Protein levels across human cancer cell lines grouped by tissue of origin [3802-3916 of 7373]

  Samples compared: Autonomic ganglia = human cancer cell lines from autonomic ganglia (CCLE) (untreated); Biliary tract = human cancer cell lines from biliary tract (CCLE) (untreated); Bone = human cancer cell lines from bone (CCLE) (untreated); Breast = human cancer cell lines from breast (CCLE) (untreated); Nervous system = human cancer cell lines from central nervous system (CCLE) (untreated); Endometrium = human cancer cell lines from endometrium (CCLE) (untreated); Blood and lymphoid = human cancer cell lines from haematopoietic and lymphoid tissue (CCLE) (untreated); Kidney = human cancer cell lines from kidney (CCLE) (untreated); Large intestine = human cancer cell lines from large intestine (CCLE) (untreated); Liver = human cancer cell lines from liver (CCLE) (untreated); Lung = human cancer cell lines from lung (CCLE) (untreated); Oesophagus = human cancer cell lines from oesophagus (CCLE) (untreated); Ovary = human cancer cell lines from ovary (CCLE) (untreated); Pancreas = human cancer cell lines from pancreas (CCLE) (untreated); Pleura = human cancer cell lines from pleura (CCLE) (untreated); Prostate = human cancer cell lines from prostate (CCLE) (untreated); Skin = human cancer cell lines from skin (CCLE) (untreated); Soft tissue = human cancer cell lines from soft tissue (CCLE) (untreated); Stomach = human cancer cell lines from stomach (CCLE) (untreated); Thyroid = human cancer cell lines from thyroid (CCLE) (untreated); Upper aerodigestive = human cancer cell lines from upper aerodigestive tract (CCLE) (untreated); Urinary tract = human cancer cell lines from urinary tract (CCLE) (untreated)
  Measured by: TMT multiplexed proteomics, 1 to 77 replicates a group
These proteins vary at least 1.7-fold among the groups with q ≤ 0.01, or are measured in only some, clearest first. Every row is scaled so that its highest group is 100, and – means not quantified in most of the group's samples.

gene,protein_id,protein_name,Autonomic ganglia,Biliary tract,Bone,Breast,Nervous system,Endometrium,Blood and lymphoid,Kidney,Large intestine,Liver,Lung,Oesophagus,Ovary,Pancreas,Pleura,Prostate,Skin,Soft tissue,Stomach,Thyroid,Upper aerodigestive,Urinary tract
HOMER1,Q86YM7,Homer protein homolog 1,41,33,62,45,33,100,42,29,51,47,43,55,59,39,28,52,36,43,37,23,52,33
PEPD,P12955,Xaa-Pro dipeptidase,100,64,61,64,57,55,74,71,71,71,59,35,50,54,81,52,95,69,67,86,32,49
IRF2BP1,Q8IU81,Interferon regulatory factor 2-binding protein 1,76,67,76,70,57,76,100,38,73,66,68,69,73,57,30,67,65,69,67,44,56,66
B3GNT2,Q9NY97,"N-acetyllactosaminide beta-1,3-N-acetylglucosaminyltransferase 2",51,95,36,72,55,69,66,41,95,50,56,67,55,72,50,59,51,52,100,27,81,45
ALPP,P05187,"Alkaline phosphatase, placental type",45,17,21,28,24,30,25,30,65,32,27,67,37,32,24,35,25,33,100,19,34,49
DIS3L,Q8TF46,DIS3-like exonuclease 1,–,34,59,60,61,64,100,54,81,77,65,66,67,59,58,51,62,61,73,60,55,58
USP33,Q8TEY7,Ubiquitin carboxyl-terminal hydrolase 33,73,100,78,64,95,75,44,76,57,69,66,70,72,66,52,87,67,68,68,59,58,81
DEPTOR,Q8TB45,DEP domain-containing mTOR-interacting protein,31,15,14,27,21,24,58,–,40,30,23,23,22,22,48,39,–,15,33,100,17,28
ST7,Q9NRC1,Suppressor of tumorigenicity 7 protein,31,57,56,66,100,62,40,56,50,53,54,51,59,61,61,73,67,54,66,51,76,63
BCL7B,Q9BQE9,B-cell CLL/lymphoma 7 protein family member B,39,–,100,57,81,59,76,52,61,46,60,77,48,74,27,66,53,54,61,13,60,67
NFIA,B1AKN8,Nuclear factor 1,100,44,78,55,15,35,28,42,52,23,42,49,50,50,26,97,25,27,41,28,56,41
POLR2C,P19387,DNA-directed RNA polymerase II subunit RPB3,84,60,91,63,58,79,100,53,71,71,70,72,65,70,44,69,63,70,62,42,71,67
SIN3B,O75182,Paired amphipathic helix protein Sin3b,42,100,69,75,79,74,49,50,48,56,60,67,71,61,66,70,61,67,65,89,65,76
RAI1,Q7Z5J4,Retinoic acid-induced protein 1,44,72,55,49,44,63,40,52,44,54,53,94,46,70,48,40,69,52,59,51,100,59
SGO2,Q562F6,Shugoshin 2,58,29,100,41,48,56,67,23,39,60,51,57,41,52,19,51,46,61,33,30,53,55
SEMA4C,Q9C0C4,Semaphorin-4C,100,31,56,31,45,40,30,26,29,37,40,27,34,35,38,40,42,51,33,18,31,40
SMDT1,Q9H4I9,"Essential MCU regulator, mitochondrial",–,100,50,55,55,54,35,67,75,57,58,51,69,72,46,40,38,50,54,80,76,61
CYB5R1,Q9UHQ9,NADH-cytochrome b5 reductase 1,82,88,43,81,100,53,39,64,46,65,61,52,59,64,67,79,79,56,48,57,73,52
NUFIP1,Q9UHK0,FMR1-interacting protein NUFIP1,84,–,78,60,43,55,100,55,68,64,59,70,55,64,63,51,66,68,78,26,72,70
RALGAPA2,Q2PPJ7,Ral GTPase-activating protein subunit alpha-2,18,64,41,54,51,40,48,64,65,68,52,51,53,69,38,77,51,35,90,100,46,48
TNIK,Q9UKE5,TRAF2 and NCK-interacting protein kinase,42,40,18,34,39,41,35,84,51,33,30,30,41,42,100,27,53,30,52,54,35,37
MCM5,P33992,DNA replication licensing factor MCM5,41,84,71,62,69,64,100,59,69,81,71,85,82,68,55,52,58,69,61,71,65,67
TCF20,Q9UGU0,Transcription factor 20,60,43,100,55,37,67,65,46,68,57,52,76,66,57,41,56,53,59,65,32,83,85
EPG5,Q9HCE0,Ectopic P granules protein 5 homolog,–,25,20,29,40,19,29,40,26,22,28,18,22,23,100,35,33,21,32,65,26,28
PIGK,Q92643,GPI-anchor transamidase,41,70,61,70,79,53,37,67,50,64,61,59,62,61,56,53,60,61,60,100,88,82
SUMO2,P61956,Small ubiquitin-related modifier 2,87,34,72,58,49,60,100,55,69,53,57,57,59,59,44,62,58,42,55,56,50,58
GJB3,O75712,Gap junction beta-3 protein,–,–,–,–,–,–,–,–,–,–,–,–,–,–,–,–,–,–,100,27,–,–
RAP1GDS1,P52306,Rap1 GTPase-GDP dissociation stimulator 1,43,37,37,59,42,43,82,75,54,34,43,37,40,39,100,40,63,63,50,82,37,36
PXK,Q7Z7A4,PX domain-containing protein kinase-like protein,–,39,36,57,71,38,100,53,48,53,53,33,53,53,94,37,81,42,61,66,43,53
MICAL3,Q7RTP6,[F-actin]-monooxygenase MICAL3,44,83,55,58,80,60,52,100,52,72,54,64,55,53,70,61,85,55,46,82,71,63
RBM5,P52756,RNA-binding protein 5,62,50,79,62,59,83,94,43,64,63,69,96,72,69,50,100,70,90,57,41,80,85
ATG4B,Q9Y4P1,Cysteine protease ATG4B,41,63,88,63,43,52,100,57,71,62,62,44,48,51,55,53,63,90,71,51,42,42
MIER2,Q8N344,Mesoderm induction early response protein 2,–,–,81,54,56,73,33,34,39,–,47,70,46,49,56,44,47,79,45,46,67,100
LDB1,Q86U70,LIM domain-binding protein 1,100,–,65,61,55,45,64,40,43,47,48,38,53,42,31,48,42,96,42,34,50,52
SAV1,Q9H4B6,Protein salvador homolog 1,80,22,85,88,76,97,57,59,84,64,80,93,85,96,100,84,65,71,82,97,100,76
GPATCH2,Q9NW75,G patch domain-containing protein 2,75,41,61,60,46,62,100,56,67,53,54,66,54,60,44,78,64,50,60,21,60,48
DYNLT3,P51808,Dynein light chain Tctex-type 3,21,21,26,26,50,21,21,46,30,37,27,18,22,27,49,33,60,18,41,100,24,29
NECTIN3,Q9NQS3,Nectin-3,99,80,63,42,98,72,23,73,71,60,48,41,100,59,49,68,55,72,49,86,–,66
TANK,Q92844,TRAF family member-associated NF-kappa-B activator,74,36,45,59,46,45,100,91,71,67,58,46,51,50,55,35,58,40,57,43,43,56
GCLM,P48507,Glutamate--cysteine ligase regulatory subunit,37,45,37,46,71,47,51,100,35,56,64,56,51,33,65,52,40,49,33,47,37,63
EIF3G,K7ENA8,Eukaryotic translation initiation factor 3 subunit G,88,40,56,55,50,53,100,50,57,53,58,61,49,56,52,53,60,52,56,42,50,53
PDLIM2,Q96JY6,PDZ and LIM domain protein 2,52,32,13,49,29,35,60,69,50,27,31,85,43,52,100,47,33,33,69,45,56,33
TPT1,P13693,Translationally-controlled tumor protein,96,31,77,55,60,59,100,73,69,42,51,60,63,56,47,70,73,58,67,55,61,60
PYCR1,P32322,"Pyrroline-5-carboxylate reductase 1, mitochondrial",70,85,100,52,41,82,27,45,48,38,53,44,51,39,47,92,34,59,47,44,36,29
SP2,Q02086,Transcription factor Sp2,85,32,93,67,52,69,100,56,74,80,62,93,59,62,65,69,62,51,64,49,81,67
CCDC91,Q7Z6B0,Coiled-coil domain-containing protein 91,46,100,36,43,36,23,67,49,41,32,40,44,35,49,75,46,46,37,35,43,36,44
ABCC2,Q92887,ATP-binding cassette sub-family C member 2,–,31,12,17,–,21,–,98,15,100,29,15,17,19,16,23,30,–,13,17,17,–
CDCA3,Q99618,Cell division cycle-associated protein 3,43,20,64,60,39,71,100,56,61,57,61,73,53,54,25,66,48,42,42,19,50,65
MTMR10,Q9NXD2,Myotubularin-related protein 10,38,39,34,41,60,39,37,100,49,50,39,38,54,51,82,45,57,38,56,70,56,30
BOK,Q9UMX3,Bcl-2-related ovarian killer protein,–,–,26,30,–,–,–,–,21,37,35,–,28,–,100,–,–,–,–,–,42,–
CACFD1,Q9UGQ2,Calcium channel flower homolog,–,–,–,70,–,–,–,51,–,–,–,–,–,98,–,100,39,–,82,70,–,–
CDK18,Q07002,Cyclin-dependent kinase 18,–,–,22,–,–,–,–,100,–,–,–,–,32,–,19,–,–,18,35,–,39,–
CSPP1,Q1MSJ5,Centrosome and spindle pole-associated protein 1,40,41,65,56,40,82,100,46,60,68,57,68,71,71,38,71,50,53,48,34,44,63
GATB,O75879,"Glutamyl-tRNA(Gln) amidotransferase subunit B, mitochondrial",100,80,55,49,47,64,39,51,50,60,53,53,54,47,52,60,48,60,46,40,59,45
EPRS1,P07814,Bifunctional glutamate/proline--tRNA ligase,50,79,41,77,53,63,94,100,74,74,64,66,67,63,67,56,61,59,74,81,54,56
CAB39,Q9Y376,Calcium-binding protein 39,50,57,38,65,56,43,93,91,73,55,58,48,54,66,100,70,59,51,58,92,57,43
ZFYVE19,Q96K21,Abscission/NoCut checkpoint regulator,88,31,61,71,50,49,100,60,69,48,59,53,49,60,37,84,63,42,55,50,49,56
TAF7,Q15545,Transcription initiation factor TFIID subunit 7,66,50,58,59,50,62,100,56,68,57,60,66,61,63,48,54,56,51,68,33,57,65
ARPC1B,O15143,Actin-related protein 2/3 complex subunit 1B,45,77,40,66,72,53,100,100,72,63,68,62,72,68,85,41,85,76,74,89,66,59
FAM171A2,A8MVW0,Protein FAM171A2,100,–,47,16,13,28,23,12,15,21,24,14,28,20,13,–,14,29,17,–,13,–
MDM4,O15151,Protein Mdm4,100,–,–,–,–,–,–,–,–,–,–,–,–,–,–,–,–,21,–,16,–,–
PIGS,Q96S52,GPI-anchor transamidase component PIGS,38,80,62,85,100,69,46,80,60,79,72,79,74,73,66,73,76,85,71,93,93,71
CAB39L,Q9H9S4,Calcium-binding protein 39-like,–,–,–,40,–,–,–,39,71,25,32,23,–,–,–,100,31,43,37,20,23,–
OGN,P20774,Mimecan,–,–,65,–,33,33,100,–,–,–,–,–,–,–,45,–,–,67,–,26,–,–
PDXDC1,Q6P996,Pyridoxal-dependent decarboxylase domain-containing protein 1,56,45,44,100,57,77,52,97,81,65,52,52,62,57,48,99,58,56,65,65,50,40
ABAT,P80404,"4-aminobutyrate aminotransferase, mitochondrial",65,–,75,89,45,100,31,28,67,73,32,62,43,32,38,67,29,86,33,38,75,86
AKT1,P31749,RAC-alpha serine/threonine-protein kinase,28,31,31,55,50,59,51,35,43,34,38,27,38,37,61,33,60,55,49,100,31,38
RFLNB,Q8N5W9,Refilin-B,100,7,50,12,47,34,23,28,14,14,23,25,19,16,45,17,32,53,10,47,30,28
INO80C,Q6PI98,INO80 complex subunit C,64,47,66,64,54,62,100,52,75,70,69,81,71,62,48,73,63,60,68,56,91,79
ZNF281,Q9Y2X9,Zinc finger protein 281,100,94,99,55,35,69,78,57,45,77,57,62,56,59,43,47,51,49,51,37,86,63
TBC1D5,Q92609,TBC1 domain family member 5,55,74,49,58,77,54,81,63,60,60,58,51,56,55,100,64,60,56,63,88,41,53
RAB6B,Q9NRW1,Ras-related protein Rab-6B,32,75,18,25,27,40,12,26,22,21,27,17,42,16,39,100,44,68,37,21,21,25
ZYX,Q15942,Zyxin,50,44,26,39,52,28,41,100,43,41,31,24,45,29,68,21,37,37,38,65,24,38
DNAJC3,Q13217,DnaJ homolog subfamily C member 3,77,75,48,60,78,97,37,59,63,66,59,61,61,91,100,83,74,74,72,44,81,65
MAPK1,P28482,Mitogen-activated protein kinase 1,45,54,31,68,80,55,81,78,66,70,46,46,63,51,82,44,87,76,61,100,56,57
RANGAP1,P46060,Ran GTPase-activating protein 1,71,73,100,58,79,91,49,66,58,74,70,84,73,66,82,79,65,80,51,75,70,76
TMED2,Q15363,Transmembrane emp24 domain-containing protein 2,57,100,48,72,72,68,36,42,57,61,60,59,59,69,69,58,54,67,56,67,59,66
GSR,P00390,"Glutathione reductase, mitochondrial",59,34,40,36,32,56,44,58,47,69,42,51,37,31,32,100,39,37,42,23,27,24
THOC3,Q96J01,THO complex subunit 3,77,58,100,64,60,94,99,53,72,68,78,86,78,72,48,84,50,62,70,51,79,80
PELP1,Q8IZL8,"Proline-, glutamic acid- and leucine-rich protein 1",37,98,76,65,70,88,56,56,65,93,71,91,86,58,100,63,69,83,68,90,92,72
PIP4K2B,P78356,Phosphatidylinositol 5-phosphate 4-kinase type-2 beta,65,59,47,59,67,54,88,100,53,60,59,43,64,53,83,52,74,69,57,78,45,56
STT3A,P46977,Dolichyl-diphosphooligosaccharide--protein glycosyltransferase subunit STT3A,34,61,68,66,88,49,36,63,52,80,59,51,55,61,62,50,54,72,63,100,70,68
NTAN1,Q96AB6,Protein N-terminal asparagine amidohydrolase,100,28,45,50,42,45,64,47,39,38,40,32,33,38,42,32,51,50,55,56,26,40
PRXL2B,Q8TBF2,Prostamide/prostaglandin F synthase,47,57,72,69,51,62,63,69,95,50,51,58,49,72,78,100,79,59,90,62,44,35
GSTK1,Q9Y2Q3,Glutathione S-transferase kappa 1,64,65,35,49,56,40,44,52,100,48,54,38,68,68,32,37,56,29,44,34,42,46
GALT,P07902,Galactose-1-phosphate uridylyltransferase,–,–,59,65,39,50,86,58,69,56,48,43,46,50,100,89,68,56,64,50,39,42
NSFL1C,Q9UNZ2,NSFL1 cofactor p47,57,48,55,68,63,53,100,66,47,59,53,54,54,50,57,76,57,57,62,91,38,88
SRSF12,Q8WXF0,Serine/arginine-rich splicing factor 12,–,–,100,–,–,–,–,–,–,–,–,–,–,–,8,–,–,–,8,–,–,–
YIPF4,Q9BSR8,Protein YIPF4,68,84,66,81,100,69,49,76,61,73,72,67,81,88,73,69,66,79,86,82,87,71
ZNF827,Q17R98,Zinc finger protein 827,100,28,83,57,62,57,32,53,49,44,55,74,59,60,37,55,74,64,47,54,70,77
PRCP,P42785,Lysosomal Pro-X carboxypeptidase,33,100,67,40,58,78,39,54,42,61,49,30,53,37,64,47,56,71,34,55,33,43
ZCCHC8,Q6NZY4,Zinc finger CCHC domain-containing protein 8,71,67,100,55,44,96,85,62,65,71,71,100,77,81,49,63,51,51,61,35,72,86
IDUA,P35475,Alpha-L-iduronidase,15,54,23,49,100,39,30,40,48,28,42,36,43,52,41,40,44,48,45,46,27,46
BCL2L12,Q9HB09,Bcl-2-like protein 12,50,84,63,77,48,100,37,63,41,62,45,78,74,48,42,51,40,80,36,50,66,60
ACADSB,P45954,"Short/branched chain specific acyl-CoA dehydrogenase, mitochondrial",35,100,35,29,30,49,28,24,41,71,35,32,32,33,36,57,38,44,34,23,28,23
SEPHS1,P49903,"Selenide, water dikinase 1",52,53,52,62,38,55,100,68,56,60,58,50,59,64,40,67,46,64,64,42,49,59
ASH2L,Q9UBL3,Set1/Ash2 histone methyltransferase complex subunit ASH2,77,83,97,75,59,68,100,54,62,62,71,73,67,73,44,77,62,61,70,46,62,81
LIN52,Q52LA3,Protein lin-52 homolog,74,28,93,61,43,65,100,53,58,59,60,81,57,56,45,72,54,50,59,51,50,62
GTF2F1,P35269,General transcription factor IIF subunit 1,67,64,53,53,51,50,100,70,76,51,60,70,54,57,57,68,71,55,72,42,60,71
ANKRD30A,Q9BXX3,Ankyrin repeat domain-containing protein 30A,43,40,66,41,62,49,28,52,38,53,46,41,48,48,100,56,47,64,40,51,43,34
FKBP8,Q14318,Peptidyl-prolyl cis-trans isomerase FKBP8,76,100,72,65,78,73,48,44,40,68,65,64,59,80,66,66,62,71,38,61,72,64
PAICS,P22234,Bifunctional phosphoribosylaminoimidazole carboxylase/phosphoribosylaminoimidazole succinocarboxamide synthetase,62,41,63,63,40,53,100,66,69,51,59,42,60,45,66,66,63,63,55,54,35,41
VSIR,Q9H7M9,V-type immunoglobulin domain-containing suppressor of T-cell activation,28,100,11,23,25,26,24,55,49,29,23,35,35,56,14,18,11,15,67,53,85,41
NAT14,Q8WUY8,Probable N-acetyltransferase 14,91,59,49,72,97,56,40,67,37,63,57,50,66,59,38,53,66,88,46,100,49,58
PKMYT1,Q99640,Membrane-associated tyrosine- and threonine-specific cdc2-inhibitory kinase,79,–,79,95,58,77,58,52,61,56,56,100,65,72,20,63,67,65,54,49,94,66
PAG1,Q9NWQ8,Phosphoprotein associated with glycosphingolipid-enriched microdomains 1,36,21,47,31,51,21,100,63,46,43,44,24,27,29,40,50,92,40,33,55,57,47
SULF2,Q8IWU5,Extracellular sulfatase Sulf-2,–,14,–,61,–,48,–,–,35,–,26,27,38,100,34,–,24,–,96,–,57,–
ZFYVE21,Q9BQ24,Zinc finger FYVE domain-containing protein 21,–,–,46,59,72,48,30,46,48,48,47,36,44,60,39,44,47,46,56,100,68,52
ZNF532,Q9HCE3,Zinc finger protein 532,48,31,100,29,46,42,27,34,22,29,34,33,34,38,35,25,32,45,36,34,39,45
TMPO,P42166,"Lamina-associated polypeptide 2, isoform alpha",67,49,100,60,38,77,94,55,65,68,65,65,78,62,43,77,53,61,58,44,78,87
RETREG2,Q8NC44,Reticulophagy regulator 2,46,100,52,44,70,55,31,51,39,46,47,35,49,47,50,60,48,44,39,56,44,48
PPP3CA,Q08209,Protein phosphatase 3 catalytic subunit alpha,47,42,47,60,46,38,66,64,49,45,55,49,43,59,100,65,39,33,63,84,60,46
DSN1,Q9H410,Kinetochore-associated protein DSN1 homolog,70,56,91,66,55,89,85,60,57,72,69,84,68,65,36,100,58,51,57,59,67,77
TNS3,Q68CZ2,Tensin-3,50,74,15,49,100,54,35,80,51,69,51,45,45,56,99,23,63,68,46,43,49,37
CD81,P60033,CD81 antigen,54,55,52,53,100,79,45,83,52,47,46,38,59,32,98,58,79,40,62,92,59,69